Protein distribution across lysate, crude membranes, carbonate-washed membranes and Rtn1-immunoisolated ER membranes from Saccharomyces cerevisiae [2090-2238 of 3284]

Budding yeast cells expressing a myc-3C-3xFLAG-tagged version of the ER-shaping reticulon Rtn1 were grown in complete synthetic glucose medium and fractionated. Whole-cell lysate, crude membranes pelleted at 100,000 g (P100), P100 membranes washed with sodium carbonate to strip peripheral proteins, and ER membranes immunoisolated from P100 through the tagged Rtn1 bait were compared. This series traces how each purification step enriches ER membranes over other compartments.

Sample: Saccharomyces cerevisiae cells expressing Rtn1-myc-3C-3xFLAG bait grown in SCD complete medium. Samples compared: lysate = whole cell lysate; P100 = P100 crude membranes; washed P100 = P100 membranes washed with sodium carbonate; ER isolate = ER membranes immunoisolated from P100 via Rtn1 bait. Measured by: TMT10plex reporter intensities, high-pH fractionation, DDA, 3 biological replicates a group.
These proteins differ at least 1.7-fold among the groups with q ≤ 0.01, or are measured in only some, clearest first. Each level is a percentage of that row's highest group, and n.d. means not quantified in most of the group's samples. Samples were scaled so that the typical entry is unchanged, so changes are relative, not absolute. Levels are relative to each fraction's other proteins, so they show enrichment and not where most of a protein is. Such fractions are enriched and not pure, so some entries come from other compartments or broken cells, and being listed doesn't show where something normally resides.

  YHC1 – U1 small nuclear ribonucleoprotein C [Q05900] | lysate = 43, P100 = 49, washed P100 = 100, ER isolate = 32
  VMA2 – V-type proton ATPase subunit B [P16140] | lysate = 100, P100 = 38, washed P100 = 48, ER isolate = 34
  CIN8 – Kinesin-like protein CIN8 [P27895] | lysate = 38, P100 = 77, washed P100 = 74, ER isolate = 100
  APE3 – Aminopeptidase Y [P37302] | lysate = 100, P100 = 37, washed P100 = 31, ER isolate = 39
  SPT8 – SAGA complex subunit SPT8 [P38915] | lysate = 100, P100 = 72, washed P100 = 34, ER isolate = 43
  RLI1 – Translation initiation factor RLI1 [Q03195] | lysate = 80, P100 = 100, washed P100 = 74, ER isolate = 25
  SFB2 – SED5-binding protein 2 [P53953] | lysate = 42, P100 = 100, washed P100 = 64, ER isolate = 22
  PPH21 – Serine/threonine-protein phosphatase PP2A-1 catalytic subunit [P23594] | lysate = 100, P100 = 53, washed P100 = 46, ER isolate = 27
  MRPL4 – Large ribosomal subunit protein uL29m [P36517] | lysate = 62, P100 = 92, washed P100 = 100, ER isolate = 30
  TRM3 – tRNA (guanosine(18)-2'-O)-methyltransferase [Q07527] | lysate = 100, P100 = 34, washed P100 = 40, ER isolate = 26
  CCS1 – Superoxide dismutase 1 copper chaperone [P40202] | lysate = 100, P100 = 29, washed P100 = 42, ER isolate = 41
  DCS2 – Inactive diphosphatase DCS2 [Q12123] | lysate = 100, P100 = 33, washed P100 = 52, ER isolate = 23
  MRPL35 – Large ribosomal subunit protein mL38 [Q06678] | lysate = 56, P100 = 100, washed P100 = 49, ER isolate = 19
  MSM1 – Methionine--tRNA ligase, mitochondrial [P22438] | lysate = 100, P100 = 73, washed P100 = 41, ER isolate = 25
  CDC24 – Cell division control protein 24 [P11433] | lysate = 33, P100 = 53, washed P100 = 41, ER isolate = 100
  UBX7 – UBX domain-containing protein 7 [P38349] | lysate = 45, P100 = 82, washed P100 = 39, ER isolate = 100
  TIM50 – Mitochondrial import inner membrane translocase subunit TIM50 [Q02776] | lysate = 36, P100 = 45, washed P100 = 100, ER isolate = 92
  COQ9 – Ubiquinone biosynthesis protein COQ9, mitochondrial [Q05779] | lysate = 29, P100 = 52, washed P100 = 100, ER isolate = 49
  APD1 – Actin patches distal protein 1 [P38281] | lysate = 100, P100 = 88, washed P100 = 27, ER isolate = 55
  TIM22 – Mitochondrial import inner membrane translocase subunit TIM22 [Q12328] | lysate = 35, P100 = 48, washed P100 = 100, ER isolate = 99
  NUP116 – Nucleoporin NUP116/NSP116 [Q02630] | lysate = 64, P100 = 100, washed P100 = 40, ER isolate = 27
  MSN5 – Protein MSN5 [P52918] | lysate = 100, P100 = 41, washed P100 = 49, ER isolate = 34
  UTP18 – U3 small nucleolar RNA-associated protein 18 [P40362] | lysate = 59, P100 = 100, washed P100 = 31, ER isolate = 88
  CTK2 – CTD kinase subunit beta [P46962] | lysate = 50, P100 = 100, washed P100 = 73, ER isolate = 31
  RLP24 – Ribosome biogenesis protein RLP24 [Q07915] | lysate = 34, P100 = 50, washed P100 = 100, ER isolate = 73
  NOT3 – General negative regulator of transcription subunit 3 [P06102] | lysate = 44, P100 = 100, washed P100 = 31, ER isolate = 48
  PRP6 – Pre-mRNA-splicing factor 6 [P19735] | lysate = 74, P100 = 100, washed P100 = 62, ER isolate = 25
  GEP7 – Genetic interactor of prohibitin 7, mitochondrial [P53171] | lysate = 31, P100 = 44, washed P100 = 100, ER isolate = 62
  NDI1 – Rotenone-insensitive NADH-ubiquinone oxidoreductase, mitochondrial [P32340] | lysate = 33, P100 = 51, washed P100 = 100, ER isolate = 100
  HYR1 – Glutathione peroxidase-like peroxiredoxin HYR1 [P40581] | lysate = 54, P100 = 100, washed P100 = 25, ER isolate = 23
  PIN4 – RNA-binding protein PIN4 [P34217] | lysate = 100, P100 = 60, washed P100 = 40, ER isolate = 21
  GND2 – 6-phosphogluconate dehydrogenase, decarboxylating 2 [P53319] | lysate = 67, P100 = 100, washed P100 = 17, ER isolate = 22
  MET7 – Folylpolyglutamate synthase [Q08645] | lysate = 100, P100 = 33, washed P100 = 37, ER isolate = 68
  WSC4 – Cell wall integrity and stress response component 4 [P38739] | lysate = 26, P100 = 37, washed P100 = 100, ER isolate = 79
  AMD1 – AMP deaminase [P15274] | lysate = 100, P100 = 94, washed P100 = 33, ER isolate = 31
  IOC2 – ISWI one complex protein 2 [Q12072] | lysate = 92, P100 = 100, washed P100 = 52, ER isolate = 36
  UBX5 – UBX domain-containing protein 5 [Q06682] | lysate = 100, P100 = 29, washed P100 = 26, ER isolate = 23
  MPP10 – U3 small nucleolar RNA-associated protein MPP10 [P47083] | lysate = 55, P100 = 100, washed P100 = 33, ER isolate = 88
  CGR1 – rRNA-processing protein CGR1 [P53188] | lysate = 35, P100 = 100, washed P100 = 40, ER isolate = 59
  HTB1 – Histone H2B.1 [P02293] | lysate = 60, P100 = 91, washed P100 = 100, ER isolate = 30
  SSP120 – Protein SSP120 [P39931] | lysate = 31, P100 = 89, washed P100 = 100, ER isolate = 75
  YGL082W – Uncharacterized protein YGL082W [P53155] | lysate = 35, P100 = 68, washed P100 = 61, ER isolate = 100
  YRA2 – RNA annealing protein YRA2 [P36036] | lysate = 100, P100 = 97, washed P100 = 16, ER isolate = 35
  PHO11 – Acid phosphatase PHO11 [P35842] | lysate = 100, P100 = 20, washed P100 = 18, ER isolate = 26
  DFR1 – Dihydrofolate reductase [P07807] | lysate = 100, P100 = 21, washed P100 = 28, ER isolate = 21
  RHO3 – GTP-binding protein RHO3 [Q00245] | lysate = 33, P100 = 49, washed P100 = 82, ER isolate = 100
  POA1 – ADP-ribose 1''-phosphate phosphatase [P38218] | lysate = 100, P100 = 27, washed P100 = 25, ER isolate = 17
  BET4 – Geranylgeranyl transferase type-2 subunit alpha [Q00618] | lysate = 100, P100 = 34, washed P100 = 45, ER isolate = 31
  RSC4 – Chromatin structure-remodeling complex subunit RSC4 [Q02206] | lysate = 100, P100 = 81, washed P100 = 36, ER isolate = 53
  UTP13 – U3 small nucleolar RNA-associated protein 13 [Q05946] | lysate = 55, P100 = 100, washed P100 = 23, ER isolate = 60
  TOM1 – E3 ubiquitin-protein ligase TOM1 [Q03280] | lysate = 100, P100 = 37, washed P100 = 45, ER isolate = 40
  YGR126W – Uncharacterized protein YGR126W [P53274] | lysate = 89, P100 = 100, washed P100 = 22, ER isolate = 88
  UTP23 – rRNA-processing protein UTP23 [Q12339] | lysate = 45, P100 = 66, washed P100 = 100, ER isolate = 33
  HPM1 – Histidine protein methyltransferase 1 [P40481] | lysate = 100, P100 = 24, washed P100 = 32, ER isolate = 34
  LCL3 – Probable endonuclease LCL3 [P53153] | lysate = 31, P100 = 43, washed P100 = 86, ER isolate = 100
  HHF1 – Histone H4 [P02309] | lysate = 37, P100 = 56, washed P100 = 100, ER isolate = 34
  MRPS17 – Small ribosomal subunit protein uS17m [Q03246] | lysate = 65, P100 = 100, washed P100 = 31, ER isolate = 31
  END3 – Actin cytoskeleton-regulatory complex protein END3 [P39013] | lysate = 57, P100 = 82, washed P100 = 31, ER isolate = 100
  RPS6A – Small ribosomal subunit protein eS6A [P0CX37] | lysate = 48, P100 = 75, washed P100 = 100, ER isolate = 35
  ELP4 – Elongator complex protein 4 [Q02884] | lysate = 72, P100 = 100, washed P100 = 28, ER isolate = 22
  FMP40 – Protein adenylyltransferase SelO, mitochondrial [Q08968] | lysate = 100, P100 = 54, washed P100 = 23, ER isolate = 37
  SEA4 – SEH-associated protein 4 [P38164] | lysate = 38, P100 = 73, washed P100 = 56, ER isolate = 100
  SGF29 – SAGA complex subunit SGF29 [P25554] | lysate = 95, P100 = 100, washed P100 = 51, ER isolate = 28
  MRN1 – RNA-binding protein MRN1 [Q08925] | lysate = 100, P100 = 62, washed P100 = 60, ER isolate = 22
  POS5 – NADH kinase POS5, mitochondrial [Q06892] | lysate = 51, P100 = 100, washed P100 = 31, ER isolate = 19
  ODC1 – Mitochondrial 2-oxodicarboxylate carrier 1 [Q03028] | lysate = 35, P100 = 45, washed P100 = 98, ER isolate = 100
  LSM2 – LSM complex subunit LSM2 [P38203] | lysate = 100, P100 = 81, washed P100 = 36, ER isolate = 23
  TAO3 – Cell morphogenesis protein PAG1 [P40468] | lysate = 38, P100 = 60, washed P100 = 100, ER isolate = 80
  RPL26B – Large ribosomal subunit protein uL24B [P53221] | lysate = 44, P100 = 100, washed P100 = 14, ER isolate = 22
  MRPL36 – Large ribosomal subunit protein bL31m [P36531] | lysate = 63, P100 = 100, washed P100 = 53, ER isolate = 23
  PRE10 – Probable proteasome subunit alpha type-7 [P21242] | lysate = 100, P100 = 44, washed P100 = 35, ER isolate = 31
  ALB1 – Ribosome biogenesis protein ALB1 [P47019] | lysate = 48, P100 = 100, washed P100 = 8, ER isolate = 12
  RPL39 – Large ribosomal subunit protein eL39 [P04650] | lysate = 37, P100 = 90, washed P100 = 100, ER isolate = 9
  BIK1 – Nuclear fusion protein BIK1 [P11709] | lysate = 63, P100 = 100, washed P100 = 41, ER isolate = 24
  SEC23 – Protein transport protein SEC23 [P15303] | lysate = 36, P100 = 100, washed P100 = 34, ER isolate = 23
  YAP1801 – Clathrin coat assembly protein AP180A [P38856] | lysate = 35, P100 = 66, washed P100 = 45, ER isolate = 100
  SSA4 – Heat shock protein SSA4 [P22202] | lysate = 100, P100 = 30, washed P100 = 24, ER isolate = 34
  ECM33 – Cell wall protein ECM33 [P38248] | lysate = 31, P100 = 46, washed P100 = 100, ER isolate = 99
  SEC31 – Protein transport protein SEC31 [P38968] | lysate = 36, P100 = 100, washed P100 = 55, ER isolate = 31
  STT4 – Phosphatidylinositol 4-kinase STT4 [P37297] | lysate = 33, P100 = 59, washed P100 = 96, ER isolate = 100
  CDC33 – Eukaryotic translation initiation factor 4E [P07260] | lysate = 100, P100 = 73, washed P100 = 30, ER isolate = 30
  TIF4632 – Eukaryotic initiation factor 4F subunit p130 [P39936] | lysate = 80, P100 = 100, washed P100 = 30, ER isolate = 28
  CCW14 – Covalently-linked cell wall protein 14 [O13547] | lysate = 100, P100 = 26, washed P100 = 23, ER isolate = 37
  MSN4 – Zinc finger protein MSN4 [P33749] | lysate = 100, P100 = 85, washed P100 = 28, ER isolate = 39
  PEX19 – Peroxisomal membrane protein import receptor PEX19 [Q07418] | lysate = 100, P100 = 32, washed P100 = 20, ER isolate = 40
  SAM50 – Sorting assembly machinery 50 kDa subunit [P53969] | lysate = 35, P100 = 43, washed P100 = 100, ER isolate = 75
  EXG1 – Glucan 1,3-beta-glucosidase I/II [P23776] | lysate = 99, P100 = 41, washed P100 = 34, ER isolate = 100
  UBP7 – Ubiquitin carboxyl-terminal hydrolase 7 [P40453] | lysate = 24, P100 = 40, washed P100 = 38, ER isolate = 100
  MKT1 – Post-transcriptional regulator MKT1 [P40850] | lysate = 31, P100 = 47, washed P100 = 82, ER isolate = 100
  GID8 – GID complex subunit 8 [P40208] | lysate = 37, P100 = 59, washed P100 = 26, ER isolate = 100
  RPF2 – Ribosome biogenesis protein RPF2 [P36160] | lysate = 39, P100 = 81, washed P100 = 31, ER isolate = 100
  NPR1 – Nitrogen permease reactivator protein [P22211] | lysate = 38, P100 = 77, washed P100 = 82, ER isolate = 100
  RME1 – Zinc finger protein RME1 [P32338] | lysate = 34, P100 = 38, washed P100 = 49, ER isolate = 100
  ZPR1 – Zinc finger chaperone ZPR1 [P53303] | lysate = 100, P100 = 27, washed P100 = 31, ER isolate = 18
  UTP5 – U3 small nucleolar RNA-associated protein 5 [Q04177] | lysate = 56, P100 = 100, washed P100 = 30, ER isolate = 79
  DYN1 – Dynein heavy chain, cytoplasmic [P36022] | lysate = 35, P100 = 55, washed P100 = 100, ER isolate = 91
  BRE1 – E3 ubiquitin-protein ligase BRE1 [Q07457] | lysate = 59, P100 = 100, washed P100 = 57, ER isolate = 32
  RAI1 – Decapping nuclease RAI1 [P53063] | lysate = 74, P100 = 100, washed P100 = 37, ER isolate = 27
  TAF10 – SAGA complex/transcription factor TFIID complex subunit TAF10 [Q12030] | lysate = 100, P100 = 91, washed P100 = 27, ER isolate = 32
  POL12 – DNA polymerase alpha subunit B [P38121] | lysate = 89, P100 = 77, washed P100 = 37, ER isolate = 100
  MIC60 – MICOS complex subunit MIC60 [P36112] | lysate = 36, P100 = 48, washed P100 = 100, ER isolate = 99
  ENT1 – Epsin-1 [Q12518] | lysate = 91, P100 = 100, washed P100 = 26, ER isolate = 59
  CST6 – ATF/CREB activator 2 [P40535] | lysate = 100, P100 = 95, washed P100 = 33, ER isolate = 30
  HIS5 – Histidinol-phosphate aminotransferase [P07172] | lysate = 100, P100 = 31, washed P100 = 43, ER isolate = 39
  GVP36 – Protein GVP36 [P40531] | lysate = 100, P100 = 82, washed P100 = 25, ER isolate = 27
  RPS7A – Small ribosomal subunit protein eS7A [P26786] | lysate = 62, P100 = 100, washed P100 = 19, ER isolate = 27
  ISU1 – Iron sulfur cluster assembly protein 1, mitochondrial [Q03020] | lysate = 100, P100 = 93, washed P100 = 31, ER isolate = 42
  RPS7B – Small ribosomal subunit protein eS7B [P48164] | lysate = 67, P100 = 100, washed P100 = 24, ER isolate = 27
  PHO2 – Regulatory protein PHO2 [P07269] | lysate = 100, P100 = 52, washed P100 = 41, ER isolate = 27
  MDJ2 – Mitochondrial DnaJ homolog 2 [P42834] | lysate = 38, P100 = 35, washed P100 = 95, ER isolate = 100
  UTP8 – U3 small nucleolar RNA-associated protein 8 [P53276] | lysate = 68, P100 = 100, washed P100 = 31, ER isolate = 81
  INM1 – Inositol monophosphatase 1 [P38710] | lysate = 100, P100 = 33, washed P100 = 37, ER isolate = 24
  DLD1 – D-lactate dehydrogenase [cytochrome] 1, mitochondrial [P32891] | lysate = 37, P100 = 50, washed P100 = 100, ER isolate = 93
  RET2 – Coatomer subunit delta [P43621] | lysate = 100, P100 = 49, washed P100 = 38, ER isolate = 88
  GFA1 – Glutamine--fructose-6-phosphate aminotransferase [isomerizing] [P14742] | lysate = 100, P100 = 37, washed P100 = 64, ER isolate = 45
  TMA64 – Translation machinery-associated protein 64 [Q04600] | lysate = 72, P100 = 100, washed P100 = 24, ER isolate = 18
  REH1 – Cytoplasmic 60S subunit biogenesis factor REH1 [Q06709] | lysate = 39, P100 = 77, washed P100 = 52, ER isolate = 100
  BOI1 – BEM1-interacting protein 1 [P38041] | lysate = 37, P100 = 57, washed P100 = 53, ER isolate = 100
  IWR1 – RNA polymerase II nuclear localization protein IWR1 [Q07532] | lysate = 57, P100 = 25, washed P100 = 36, ER isolate = 100
  TOM22 – Mitochondrial import receptor subunit TOM22 [P49334] | lysate = 28, P100 = 36, washed P100 = 100, ER isolate = 76
  KIN3 – Serine/threonine-protein kinase KIN3 [P22209] | lysate = 50, P100 = 88, washed P100 = 100, ER isolate = 34
  GRS2 – Glycine--tRNA ligase 2 [Q06817] | lysate = 100, P100 = 28, washed P100 = 22, ER isolate = 23
  PSF1 – DNA replication complex GINS protein PSF1 [Q12488] | lysate = 100, P100 = 61, washed P100 = 67, ER isolate = 15
  SEN2 – tRNA-splicing endonuclease subunit SEN2 [P16658] | lysate = 35, P100 = 46, washed P100 = 100, ER isolate = 96
  BMT6 – 25S rRNA (uridine(2843)-N(3))-methyltransferase [Q12291] | lysate = 63, P100 = 100, washed P100 = 50, ER isolate = 23
  ATG19 – Autophagy-related protein 19 [P35193] | lysate = 100, P100 = 48, washed P100 = 46, ER isolate = 32
  PSP2 – Protein PSP2 [P50109] | lysate = 91, P100 = 100, washed P100 = 33, ER isolate = 34
  RSM27 – Small ribosomal subunit protein mS33 [P53305] | lysate = 72, P100 = 100, washed P100 = 24, ER isolate = 27
  ISD11 – Protein ISD11 [Q6Q560] | lysate = 97, P100 = 100, washed P100 = 31, ER isolate = 24
  SEC6 – Exocyst complex component SEC6 [P32844] | lysate = 40, P100 = 80, washed P100 = 62, ER isolate = 100
  YGK3 – Glycogen synthase kinase-3 homolog YGK3 [Q12222] | lysate = 33, P100 = 48, washed P100 = 77, ER isolate = 100
  SUP45 – Eukaryotic peptide chain release factor subunit 1 [P12385] | lysate = 66, P100 = 100, washed P100 = 46, ER isolate = 22
  MRP7 – Large ribosomal subunit protein bL27m [P12687] | lysate = 58, P100 = 100, washed P100 = 80, ER isolate = 33
  MAM33 – Mitochondrial acidic protein MAM33 [P40513] | lysate = 100, P100 = 48, washed P100 = 30, ER isolate = 41
  MIT1 – Transcriptional regulator MIT1 [P40002] | lysate = 100, P100 = 53, washed P100 = 49, ER isolate = 24
  NPL6 – Chromatin structure-remodeling complex subunit RSC7 [P32832] | lysate = 100, P100 = 72, washed P100 = 45, ER isolate = 39
  NUP157 – Nucleoporin NUP157 [P40064] | lysate = 39, P100 = 55, washed P100 = 62, ER isolate = 100
  ATP18 – ATP synthase subunit J, mitochondrial [P81450] | lysate = 25, P100 = 34, washed P100 = 100, ER isolate = 68
  RPS5 – Small ribosomal subunit protein uS7 [P26783] | lysate = 60, P100 = 100, washed P100 = 55, ER isolate = 22
  ESL2 – EST/SMG-like protein 2 [P36168] | lysate = 100, P100 = 31, washed P100 = 40, ER isolate = 33
  RDH54 – DNA repair and recombination protein RDH54 [P38086] | lysate = 52, P100 = 100, washed P100 = 85, ER isolate = 42
  RSM25 – Small ribosomal subunit protein mS23 [P40496] | lysate = 74, P100 = 100, washed P100 = 15, ER isolate = 23
  DOG2 – 2-deoxyglucose-6-phosphate phosphatase 2 [P38773] | lysate = 100, P100 = 22, washed P100 = 21, ER isolate = 32
  FAU1 – 5-formyltetrahydrofolate cyclo-ligase [P40099] | lysate = 76, P100 = 81, washed P100 = 100, ER isolate = 30
  PXP1 – 2-hydroxyacyl-CoA lyase [P39994] | lysate = 51, P100 = 100, washed P100 = 30, ER isolate = 50
  SUI1 – Eukaryotic translation initiation factor eIF-1 [P32911] | lysate = 99, P100 = 100, washed P100 = 33, ER isolate = 33
  GEF1 – Anion/proton exchange transporter GEF1 [P37020] | lysate = 26, P100 = 45, washed P100 = 100, ER isolate = 96
  LCB4 – Sphingoid long chain base kinase 4 [Q12246] | lysate = 36, P100 = 70, washed P100 = 94, ER isolate = 100
  MET2 – Homoserine O-acetyltransferase [P08465] | lysate = 100, P100 = 24, washed P100 = 43, ER isolate = 30